**Phosphosites in ULK1/ULK2 double-knockout mouse embryonic fibroblasts with or without human ULK1, fed or amino-acid starved (rows 1–225 of 2028)**

Mouse embryonic fibroblasts lacking both ULK1 and ULK2, the kinases that start autophagy, were given either human ULK1 or an empty vector. The ULK1-expressing cells were kept in full medium (DMEM) or starved in HBSS for 1 h, and the vector cells were starved in HBSS. Comparing the three shows which phosphosites depend on nutrients and which depend on ULK1.

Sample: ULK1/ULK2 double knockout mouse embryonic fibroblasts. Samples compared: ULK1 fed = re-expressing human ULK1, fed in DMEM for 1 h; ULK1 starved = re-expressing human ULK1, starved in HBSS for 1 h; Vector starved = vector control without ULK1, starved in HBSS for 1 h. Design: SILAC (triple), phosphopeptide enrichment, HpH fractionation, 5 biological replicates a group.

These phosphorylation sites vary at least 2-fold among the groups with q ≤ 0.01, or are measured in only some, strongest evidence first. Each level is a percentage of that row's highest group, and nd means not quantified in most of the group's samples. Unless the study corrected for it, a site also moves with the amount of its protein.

| Gene name | Site | Accession | Protein name | ULK1 fed | ULK1 starved | Vector starved |
| --- | --- | --- | --- | --- | --- | --- |
| Tmem245 | S873 | B1AZA5 | Transmembrane protein 245 | 77 | 100 | 4 |
| Rps6 | S235 | P62754 | Small ribosomal subunit protein eS6 | 100 | 2 | 2 |
| Rtn4 | S748 | Q99P72 | Reticulon-4 | 100 | 87 | 5 |
| Mtdh | T492 | Q80WJ7 | Protein LYRIC | 97 | 100 | 5 |
| Kank2 | S372 | Q8BX02 | KN motif and ankyrin repeat domain-containing protein 2 | 81 | 100 | 3 |
| Vapa | T215 | Q9WV55 | Vesicle-associated membrane protein-associated protein A | 100 | 97 | 9 |
| Nes | S1084 | Q6P5H2 | Nestin | 72 | 100 | 5 |
| Ermp1 | S4 | Q3UVK0 | Endoplasmic reticulum metallopeptidase 1 | 79 | 100 | 4 |
| Ndc1 | S397 | Q8VCB1 | Nucleoporin NDC1 | 73 | 100 | 6 |
| Pex3 | S221 | Q9QXY9 | Peroxisomal biogenesis factor 3 | 56 | 100 | 4 |
| Srpra | S46 | Q9DBG7 | Signal recognition particle receptor subunit alpha | 67 | 100 | 5 |
| Rrbp1 | S167 | Q99PL5 | Ribosome-binding protein 1 | 100 | 97 | 2 |
| Il6st | S799 | Q00560 | Interleukin-6 receptor subunit beta | 100 | 67 | 4 |
| Zmpste24 | S244 | Q80W54 | CAAX prenyl protease 1 homolog | 81 | 100 | 3 |
| Vapa | S153 | Q9WV55 | Vesicle-associated membrane protein-associated protein A | 79 | 100 | 3 |
| Pex3 | S222 | Q9QXY9 | Peroxisomal biogenesis factor 3 | 54 | 100 | 5 |
| Flna | S2338 | Q8BTM8 | Filamin-A | 66 | 100 | 5 |
| Gtpbp4 | S422 | Q99ME9 | GTP-binding protein 4 | 100 | 81 | 5 |
| Lima1 | S505 | Q9ERG0 | LIM domain and actin-binding protein 1 | 100 | 100 | 6 |
| Tvp23b | S188 | Q9D8T4 | Golgi apparatus membrane protein TVP23 homolog B | 66 | 100 | 5 |
| Akt1s1 | T247 | Q9D1F4 | Proline-rich AKT1 substrate 1 | 100 | 2 | 3 |
| Mia2 | S699 | Q91ZV0 | Melanoma inhibitory activity protein 2 | 52 | 100 | 3 |
| Ankrd17 | S152 | Q99NH0 | Ankyrin repeat domain-containing protein 17 | 100 | 98 | 7 |
| Kif1b | S1054 | Q60575 | Kinesin-like protein KIF1B | 62 | 100 | 3 |
| Fam91a1 | S332 | Q3UVG3 | Protein FAM91A1 | 86 | 100 | 3 |
| Nes | S977 | Q6P5H2 | Nestin | 78 | 100 | 8 |
| Rps6kb1 | S427 | Q8BSK8 | Ribosomal protein S6 kinase beta-1 | 100 | 1 | 3 |
| Vapa | S166 | Q9WV55 | Vesicle-associated membrane protein-associated protein A | 74 | 100 | 7 |
| Nup98 | S1187 | Q6PFD9 | Nuclear pore complex protein Nup98-Nup96 | 69 | 100 | 5 |
| Eef1d | S64 | P57776 | Elongation factor 1-delta | 97 | 100 | 9 |
| Rps6 | S244 | P62754 | Small ribosomal subunit protein eS6 | 100 | 10 | 4 |
| Birc6 | S550 | O88738 | Dual E2 ubiquitin-conjugating enzyme/E3 ubiquitin-protein ligase BIRC6 | 90 | 100 | 5 |
| Mprip | S661 | P97434 | Myosin phosphatase Rho-interacting protein | 77 | 100 | 9 |
| Slc7a2 | S28 | P18581 | Cationic amino acid transporter 2 | 100 | 53 | 4 |
| Grb10 | S503 | Q60760 | Growth factor receptor-bound protein 10 | 100 | 11 | 8 |
| Mia3 | S1286 | Q8BI84 | Transport and Golgi organization protein 1 homolog | 67 | 100 | 6 |
| Pex19 | S66 | Q8VCI5 | Peroxisomal biogenesis factor 19 | 57 | 100 | 6 |
| Lysmd2 | S33 | Q9D7V2 | LysM and putative peptidoglycan-binding domain-containing protein 2 | 100 | 14 | 8 |
| Rb1cc1 | S237 | Q9ESK9 | RB1-inducible coiled-coil protein 1 | 60 | 100 | 6 |
| Eif4ebp2 | S65 | P70445 | Eukaryotic translation initiation factor 4E-binding protein 2 | 100 | 6 | 3 |
| Ube4b | S103 | Q9ES00 | Ubiquitin conjugation factor E4 B | 70 | 100 | 8 |
| Rps6 | S236 | P62754 | Small ribosomal subunit protein eS6 | 100 | 5 | 4 |
| Eif4ebp1 | S64 | Q60876 | Eukaryotic translation initiation factor 4E-binding protein 1 | 100 | 19 | 6 |
| Fmn1 | S1017 | Q05860 | Formin-1 | 63 | 100 | 5 |
| Fto | S226 | Q8BGW1 | Alpha-ketoglutarate-dependent dioxygenase FTO | 100 | 87 | 9 |
| Mcl1 | S73 | P97287 | Induced myeloid leukemia cell differentiation protein Mcl-1 homolog | 85 | 100 | 4 |
| Hdgfl2 | S450 | Q3UMU9 | Hepatoma-derived growth factor-related protein 2 | 100 | 8 | 10 |
| Slc1a4 | S4 | O35874 | Neutral amino acid transporter A | 26 | 100 | 4 |
| Psmc3 | S40 | O88685 | 26S proteasome regulatory subunit 6A | 57 | 100 | 5 |
| Rps6 | T241 | P62754 | Small ribosomal subunit protein eS6 | 100 | 9 | 3 |
| Eif4ebp2 | T70 | P70445 | Eukaryotic translation initiation factor 4E-binding protein 2 | 100 | 4 | 5 |
| Rb1cc1 | T238 | Q9ESK9 | RB1-inducible coiled-coil protein 1 | 61 | 100 | 6 |
| Basp1 | S54 | Q91XV3 | Brain acid soluble protein 1 | 88 | 100 | 9 |
| Mospd2 | S463 | Q9CWP6 | Motile sperm domain-containing protein 2 | 100 | 72 | 5 |
| Spns1 | S503 | Q8R0G7 | Protein spinster homolog 1 | 100 | 94 | 7 |
| Hnrnph2 | S4 | P70333 | Heterogeneous nuclear ribonucleoprotein H2 | 100 | 92 | 6 |
| Cyp51a1 | S414 | Q8K0C4 | Lanosterol 14-alpha demethylase | 100 | 89 | 4 |
| Emd | S142 | O08579 | Emerin | 100 | 87 | 9 |
| Rab3a | S190 | P63011 | Ras-related protein Rab-3A | 92 | 100 | 9 |
| Chmp7 | S432 | Q8R1T1 | Charged multivesicular body protein 7 | 99 | 100 | 8 |
| Tmem109 | S239 | Q3UBX0 | Voltage-gated monoatomic cation channel TMEM109 | 100 | 89 | 9 |
| Gdi2 | S427 | Q61598 | Rab GDP dissociation inhibitor beta | 100 | 91 | 5 |
| Skic2 | S210 | Q6NZR5 | Superkiller complex protein 2 | 86 | 100 | 8 |
| Usp36 | S899 | B1AQJ2 | Ubiquitin carboxyl-terminal hydrolase 36 | 100 | 9 | 4 |
| Arfgap1 | S384 | Q9EPJ9 | ADP-ribosylation factor GTPase-activating protein 1 | 94 | 100 | 7 |
| Micall2 | S553 | Q3TN34 | MICAL-like protein 2 | 59 | 100 | 6 |
| Kif5b | S412 | Q61768 | Kinesin-1 heavy chain | 72 | 100 | 9 |
| Eif6 | S239 | O55135 | Eukaryotic translation initiation factor 6 | 86 | 100 | 10 |
| Rtn4 | S867 | Q99P72 | Reticulon-4 | 58 | 100 | 3 |
| Ubr4 | S2741 | A2AN08 | E3 ubiquitin-protein ligase UBR4 | 76 | 100 | 6 |
| Rrm1 | S780 | P07742 | Ribonucleoside-diphosphate reductase large subunit | 59 | 100 | 5 |
| Map1b | S1518 | P14873 | Microtubule-associated protein 1B | 38 | 100 | 5 |
| Eif5a | S46 | P63242 | Eukaryotic translation initiation factor 5A-1 | 92 | 100 | 9 |
| Ints4 | S346 | Q8CIM8 | Integrator complex subunit 4 | 67 | 100 | 7 |
| Scd2 | S202 | P13011 | Stearoyl-CoA desaturase 2 | 16 | 100 | 2 |
| Rps6 | S240 | P62754 | Small ribosomal subunit protein eS6 | 100 | 21 | 7 |
| Hgsnat | S234 | Q3UDW8 | Heparan-alpha-glucosaminide N-acetyltransferase | 99 | 100 | 6 |
| Emd | S117 | O08579 | Emerin | 93 | 100 | 6 |
| Ifih1 | S212 | Q8R5F7 | Interferon-induced helicase C domain-containing protein 1 | 100 | 49 | 5 |
| Irs2 | S362 | P81122 | Insulin receptor substrate 2 | 100 | 6 | 4 |
| Lnpk | S316 | Q7TQ95 | Endoplasmic reticulum junction formation protein lunapark | 67 | 100 | 11 |
| Flna | S2343 | Q8BTM8 | Filamin-A | 62 | 100 | 8 |
| Rps6 | S247 | P62754 | Small ribosomal subunit protein eS6 | 100 | 9 | 3 |
| Mtor | S920 | Q9JLN9 | Serine/threonine-protein kinase mTOR | 88 | 100 | 4 |
| Stbd1 | S220 | Q8C7E7 | Starch-binding domain-containing protein 1 | 76 | 100 | 3 |
| Jagn1 | S15 | Q5XKN4 | Protein jagunal homolog 1 | 64 | 100 | 10 |
| Gm20425 | S916 | E9Q035 | Signal recognition particle receptor subunit beta | 84 | 100 | 7 |
| Nup155 | S1238 | Q99P88 | Nuclear pore complex protein Nup155 | 100 | 87 | 5 |
| Yipf4 | S44 | Q8C407 | Protein YIPF4 | 96 | 100 | 10 |
| Myc | S77 | P01108 | Myc proto-oncogene protein | 100 | 15 | 10 |
| Rtn4 | S311 | Q99P72 | Reticulon-4 | 91 | 100 | 5 |
| Lmna | S546 | P48678 | Prelamin-A/C | 100 | 98 | 9 |
| Znf609 | S467 | Q8BZ47 | Zinc finger protein 609 | 100 | 14 | 10 |
| Tmem87a | S491 | Q8BXN9 | Transmembrane protein 87A | 73 | 100 | 2 |
| Lmnb1 | S285 | P14733 | Lamin-B1 | 89 | 100 | 9 |
| Skic2 | S212 | Q6NZR5 | Superkiller complex protein 2 | 80 | 100 | 8 |
| Plec | S4620 | Q9QXS1 | Plectin | 12 | 69 | 100 |
| Lmna | S533 | P48678 | Prelamin-A/C | 100 | 67 | 9 |
| Ptrh2 | S59 | Q8R2Y8 | Peptidyl-tRNA hydrolase 2, mitochondrial | 67 | 100 | 14 |
| Baiap2 | S337 | Q8BKX1 | BAR/IMD domain-containing adapter protein 2 | 84 | 100 | 7 |
| Numa1 | S1974 | E9Q7G0 | Nuclear mitotic apparatus protein 1 | 100 | 6 | 6 |
| Tacc1 | S78 | Q6Y685 | Transforming acidic coiled-coil-containing protein 1 | 100 | 67 | 4 |
| Akap1 | S138 | O08715 | A-kinase anchor protein 1, mitochondrial | 100 | 67 | 10 |
| Vcl | S816 | Q64727 | Vinculin | 86 | 100 | 9 |
| Phldb1 | S192 | Q6PDH0 | Pleckstrin homology-like domain family B member 1 | 84 | 100 | 11 |
| Cars1 | S390 | Q9ER72 | Cysteine--tRNA ligase, cytoplasmic | 53 | 100 | 4 |
| Syne1 | S5952 | Q6ZWR6 | Nesprin-1 | 76 | 100 | 13 |
| Syne3 | S897 | Q4FZC9 | Nesprin-3 | 89 | 100 | 7 |
| Nup93 | S66 | Q8BJ71 | Nuclear pore complex protein Nup93 | 80 | 100 | 10 |
| Tacc1 | S81 | Q6Y685 | Transforming acidic coiled-coil-containing protein 1 | 100 | 80 | 6 |
| Cavin1 | S48 | O54724 | Caveolae-associated protein 1 | 100 | 70 | 4 |
| Rer1 | S95 | Q9CQU3 | Protein RER1 | 97 | 100 | 14 |
| Egfr | T695 | Q01279 | Epidermal growth factor receptor | 100 | 13 | 11 |
| Slc15a4 | S281 | Q91W98 | Solute carrier family 15 member 4 | 100 | 74 | 8 |
| Prkaa1 | S524 | Q5EG47 | 5'-AMP-activated protein kinase catalytic subunit alpha-1 | 88 | 100 | 8 |
| Myc | S308 | P01108 | Myc proto-oncogene protein | 100 | 14 | 9 |
| Tmpo | S59 | Q61033 | Lamina-associated polypeptide 2, isoforms alpha/zeta | 80 | 100 | 15 |
| Washc1 | S218 | Q8VDD8 | WASH complex subunit 1 | 70 | 100 | 8 |
| Ktn1 | S190 | Q61595 | Kinectin | 84 | 100 | 7 |
| Syne1 | S8386 | Q6ZWR6 | Nesprin-1 | 90 | 100 | 15 |
| Slc38a4 | S49 | Q8R1S9 | Sodium-coupled neutral amino acid transporter 4 | 100 | 60 | 15 |
| Vps8 | S26 | Q0P5W1 | Vacuolar protein sorting-associated protein 8 homolog | 100 | 88 | 9 |
| Ankle2 | S759 | Q6P1H6 | Ankyrin repeat and LEM domain-containing protein 2 | 100 | 61 | 12 |
| Rabl6 | S414 | Q5U3K5 | Rab-like protein 6 | 96 | 100 | 13 |
| Zfand5 | S107 | O88878 | AN1-type zinc finger protein 5 | 74 | 100 | 4 |
| Ptprf | S1296 | A2A8L5 | Receptor-type tyrosine-protein phosphatase F | 100 | 82 | 11 |
| Tmem63a | S329 | Q91YT8 | Mechanosensitive cation channel TMEM63A | 100 | 86 | 6 |
| Rb1cc1 | S257 | Q9ESK9 | RB1-inducible coiled-coil protein 1 | 72 | 100 | 11 |
| Eif6 | S235 | O55135 | Eukaryotic translation initiation factor 6 | 70 | 100 | 7 |
| Sptan1 | S1364 | P16546 | Spectrin alpha chain, non-erythrocytic 1 | 100 | 42 | 7 |
| Fundc2 | S5 | Q9D6K8 | FUN14 domain-containing protein 2 | 100 | 96 | 10 |
| Plekha8 | S210 | Q80W71 | Pleckstrin homology domain-containing family A member 8 | 100 | 97 | 8 |
| Akap1 | S259 | O08715 | A-kinase anchor protein 1, mitochondrial | 100 | 92 | 4 |
| Emd | S88 | O08579 | Emerin | 100 | 68 | 11 |
| Vapb | S156 | Q9QY76 | Vesicle-associated membrane protein-associated protein B | 79 | 100 | 9 |
| Sun2 | S92 | Q8BJS4 | SUN domain-containing protein 2 | 100 | 88 | 10 |
| Zc3hav1 | S447 | Q3UPF5 | Zinc finger CCCH-type antiviral protein 1 | 100 | 72 | 11 |
| Tmem181a | S428 | Q3U3W2 | Transmembrane protein 181A | 86 | 100 | 6 |
| Septin11 | S19 | Q8C1B7 | Septin-11 | 99 | 100 | 9 |
| Mapk7 | S710 | Q9WVS8 | Mitogen-activated protein kinase 7 | 86 | 100 | 10 |
| Golgb1 | S1557 | E9PVZ8 | Golgin B1 | 69 | 100 | 12 |
| Nup160 | S915 | Q9Z0W3 | Nuclear pore complex protein Nup160 | 84 | 100 | 7 |
| Slc12a2 | S933 | P55012 | Solute carrier family 12 member 2 | 100 | 88 | 13 |
| Nes | S1227 | Q6P5H2 | Nestin | 87 | 100 | 10 |
| Flna | S2083 | Q8BTM8 | Filamin-A | 71 | 100 | 12 |
| Tmf1 | S540 | B9EKI3 | TATA element modulatory factor | 63 | 100 | 9 |
| Vapa | S190 | Q9WV55 | Vesicle-associated membrane protein-associated protein A | 67 | 100 | 6 |
| Golga5 | S581 | Q9QYE6 | Golgin subfamily A member 5 | 69 | 100 | 9 |
| Lmnb2 | S526 | P21619 | Lamin-B2 | 85 | 100 | 11 |
| Fkbp15 | S344 | Q6P9Q6 | FK506-binding protein 15 | 100 | 16 | 15 |
| Hnrnpc | S214 | Q9Z204 | Heterogeneous nuclear ribonucleoproteins C1/C2 | 100 | 91 | 8 |
| Pxn | S137 | Q8VI36 | Paxillin | 100 | 93 | 10 |
| Ptpn1 | S384 | P35821 | Tyrosine-protein phosphatase non-receptor type 1 | 70 | 100 | 15 |
| Dnajc3 | S274 | Q91YW3 | DnaJ homolog subfamily C member 3 | 100 | 57 | 8 |
| Bod1l | S632 | E9Q6J5 | Biorientation of chromosomes in cell division protein 1-like 1 | 100 | 16 | 18 |
| Wdfy3 | S984 | Q6VNB8 | WD repeat and FYVE domain-containing protein 3 | 93 | 100 | 7 |
| Zw10 | S12 | O54692 | Centromere/kinetochore protein zw10 homolog | 56 | 100 | 8 |
| Usp47 | T877 | Q8BY87 | Ubiquitin carboxyl-terminal hydrolase 47 | 100 | 98 | 13 |
| Atg2a | S761 | Q6P4T0 | Autophagy-related protein 2 homolog A | 66 | 100 | 12 |
| Golga5 | S580 | Q9QYE6 | Golgin subfamily A member 5 | 70 | 100 | 5 |
| Szt2 | S3230 | A2A9C3 | KICSTOR complex protein SZT2 | 100 | 10 | 7 |
| Lbr | S166 | Q3U9G9 | Delta(14)-sterol reductase LBR | 100 | 75 | 11 |
| Plec | S4625 | Q9QXS1 | Plectin | 13 | 71 | 100 |
| Copg1 | S554 | Q9QZE5 | Coatomer subunit gamma-1 | 68 | 100 | 7 |
| Sun1 | S139 | Q9D666 | SUN domain-containing protein 1 | 100 | 89 | 8 |
| Rtn4 | S649 | Q99P72 | Reticulon-4 | 100 | 81 | 6 |
| Dtnb | S364 | O70585 | Dystrobrevin beta | 49 | 100 | 15 |
| Rab18 | S178 | P35293 | Ras-related protein Rab-18 | 87 | 100 | 13 |
| Sgpl1 | S139 | Q8R0X7 | Sphingosine-1-phosphate lyase 1 | 74 | 100 | 3 |
| Ezr | S144 | P26040 | Ezrin | 100 | 72 | 6 |
| Tbc1d22a | S142 | Q8R5A6 | TBC1 domain family member 22A | 77 | 100 | 8 |
| Sec22b | S175 | O08547 | Vesicle-trafficking protein SEC22b | 100 | 95 | 18 |
| Ctnna1 | S297 | P26231 | Catenin alpha-1 | 69 | 100 | 5 |
| Irs2 | S675 | P81122 | Insulin receptor substrate 2 | 100 | 18 | 14 |
| Cr1l | S464 | Q64735 | Complement component receptor 1-like protein | 54 | 100 | 13 |
| Ahnak | S5416 | E9Q616 | AHNAK nucleoprotein | 100 | 83 | 10 |
| Mycn | S62 | P03966 | N-myc proto-oncogene protein | 100 | 5 | 5 |
| Afdn | S1770 | Q9QZQ1 | Afadin | 89 | 100 | 20 |
| Pik3r4 | S865 | Q8VD65 | Phosphoinositide 3-kinase regulatory subunit 4 | 80 | 100 | 12 |
| Mapk1 | Y185 | P63085 | Mitogen-activated protein kinase 1 | 100 | 12 | 18 |
| Tmcc1 | S475 | Q69ZZ6 | Transmembrane and coiled-coil domains protein 1 | 100 | 99 | 12 |
| Prkab2 | S38 | Q6PAM0 | 5'-AMP-activated protein kinase subunit beta-2 | 90 | 100 | 17 |
| Sptan1 | S1029 | P16546 | Spectrin alpha chain, non-erythrocytic 1 | 16 | 79 | 100 |
| Osbp | S236 | Q3B7Z2 | Oxysterol-binding protein 1 | 86 | 100 | 15 |
| Add3 | S618 | Q9QYB5 | Gamma-adducin | 95 | 100 | 14 |
| Osbpl8 | S833 | B9EJ86 | Oxysterol-binding protein-related protein 8 | 81 | 100 | 11 |
| Rock2 | S930 | P70336 | Rho-associated protein kinase 2 | 91 | 100 | 9 |
| Tacc1 | S119 | Q6Y685 | Transforming acidic coiled-coil-containing protein 1 | 100 | 99 | 17 |
| Rab3b | S190 | Q9CZT8 | Ras-related protein Rab-3B | 58 | 100 | 7 |
| Zc3hc1 | S406 | Q80YV2 | Zinc finger C3HC-type protein 1 | 100 | 22 | 17 |
| Obi1 | S522 | Q8K2Y0 | ORC ubiquitin ligase 1 | 100 | 12 | 11 |
| Tfeb | S331 | Q9R210 | Transcription factor EB | 100 | 32 | 16 |
| Ahnak | S4690 | E9Q616 | AHNAK nucleoprotein | 100 | 83 | 12 |
| Sptan1 | S1031 | P16546 | Spectrin alpha chain, non-erythrocytic 1 | 16 | 80 | 100 |
| Pdha1 | S327 | P35486 | Pyruvate dehydrogenase E1 component subunit alpha, somatic form, mitochondrial | 86 | 100 | 8 |
| Plekho2 | S274 | Q8K124 | Pleckstrin homology domain-containing family O member 2 | 100 | 94 | 11 |
| Ywhag | S71 | P61982 | 14-3-3 protein gamma | 96 | 100 | 18 |
| Actg1 | S52 | P63260 | Actin, cytoplasmic 2 | 100 | 92 | 16 |
| Golga4 | S595 | Q91VW5 | Golgin subfamily A member 4 | 80 | 100 | 7 |
| Slc35e1 | S351 | Q8CD26 | Solute carrier family 35 member E1 | 100 | 98 | 10 |
| Acad9 | T482 | Q8JZN5 | Complex I assembly factor ACAD9, mitochondrial | 100 | 10 | 7 |
| Rab11fip5 | S439 | Q8R361 | Rab11 family-interacting protein 5 | 93 | 100 | 7 |
| Actg1 | S239 | P63260 | Actin, cytoplasmic 2 | 100 | 82 | 17 |
| Mbd3 | S85 | Q9Z2D8 | Methyl-CpG-binding domain protein 3 | 100 | 28 | 20 |
| Dnajc1 | S361 | Q61712 | DnaJ homolog subfamily C member 1 | 88 | 100 | 7 |
| Lmna | T548 | P48678 | Prelamin-A/C | 100 | 92 | 10 |
| Tmem106b | S34 | Q80X71 | Transmembrane protein 106B | 100 | 99 | 19 |
| Arl8a | S150 | Q8VEH3 | ADP-ribosylation factor-like protein 8A | 100 | 86 | 10 |
| Crk | S125 | Q64010 | Adapter molecule crk | 100 | 22 | 15 |
| Maco1 | S305 | Q7TQE6 | Macoilin | 100 | 79 | 16 |
| Arfgap1 | S347 | Q9EPJ9 | ADP-ribosylation factor GTPase-activating protein 1 | 80 | 100 | 15 |
| Stx12 | S218 | Q9ER00 | Syntaxin-12 | 87 | 100 | 6 |
| Zbtb21 | S439 | E9Q444 | Zinc finger and BTB domain containing 21 | 100 | 18 | 16 |
| Mtdh | S491 | Q80WJ7 | Protein LYRIC | 100 | 77 | 15 |
| Ahnak | S3951 | E9Q616 | AHNAK nucleoprotein | 100 | 91 | 11 |
| Vim | S459 | P20152 | Vimentin | 100 | 56 | 17 |
| Dnajc5 | S12 | P60904 | DnaJ homolog subfamily C member 5 | 100 | 98 | 19 |
| Nmd3 | T433 | Q99L48 | 60S ribosomal export protein NMD3 | 16 | 43 | 100 |
| Atp13a1 | S902 | Q9EPE9 | Endoplasmic reticulum transmembrane helix translocase | 96 | 100 | 16 |
| Tmx3 | S418 | Q8BXZ1 | Protein disulfide-isomerase TMX3 | 83 | 100 | 11 |
| Ddx51 | S77 | Q6P9R1 | ATP-dependent RNA helicase DDX51 | 100 | 35 | 25 |
| Akt1s1 | S184 | Q9D1F4 | Proline-rich AKT1 substrate 1 | 100 | 8 | 8 |
| Rb1cc1 | S623 | Q9ESK9 | RB1-inducible coiled-coil protein 1 | 40 | 100 | 13 |
| Mettl1 | S21 | Q9Z120 | tRNA (guanine-N(7)-)-methyltransferase | 100 | 15 | 22 |
| Nsf | S343 | P46460 | Vesicle-fusing ATPase | 100 | 95 | 16 |

Rps6 S235 and S244 and Rps6kb1 S427, downstream of mTORC1, and the AKT site Akt1s1 T247 are high in fed cells and low in both starved groups whatever the ULK1 status. Many sites on ER and membrane proteins, such as Vapa, Rtn4, Pex3, Srpra, Ermp1 and Tmem245, are high in ULK1-expressing cells, fed or starved, but low in vector cells, which marks them as candidate ULK1-dependent sites. The ULK1 here is human and re-expressed, possibly above its normal level, and there is no fed vector group.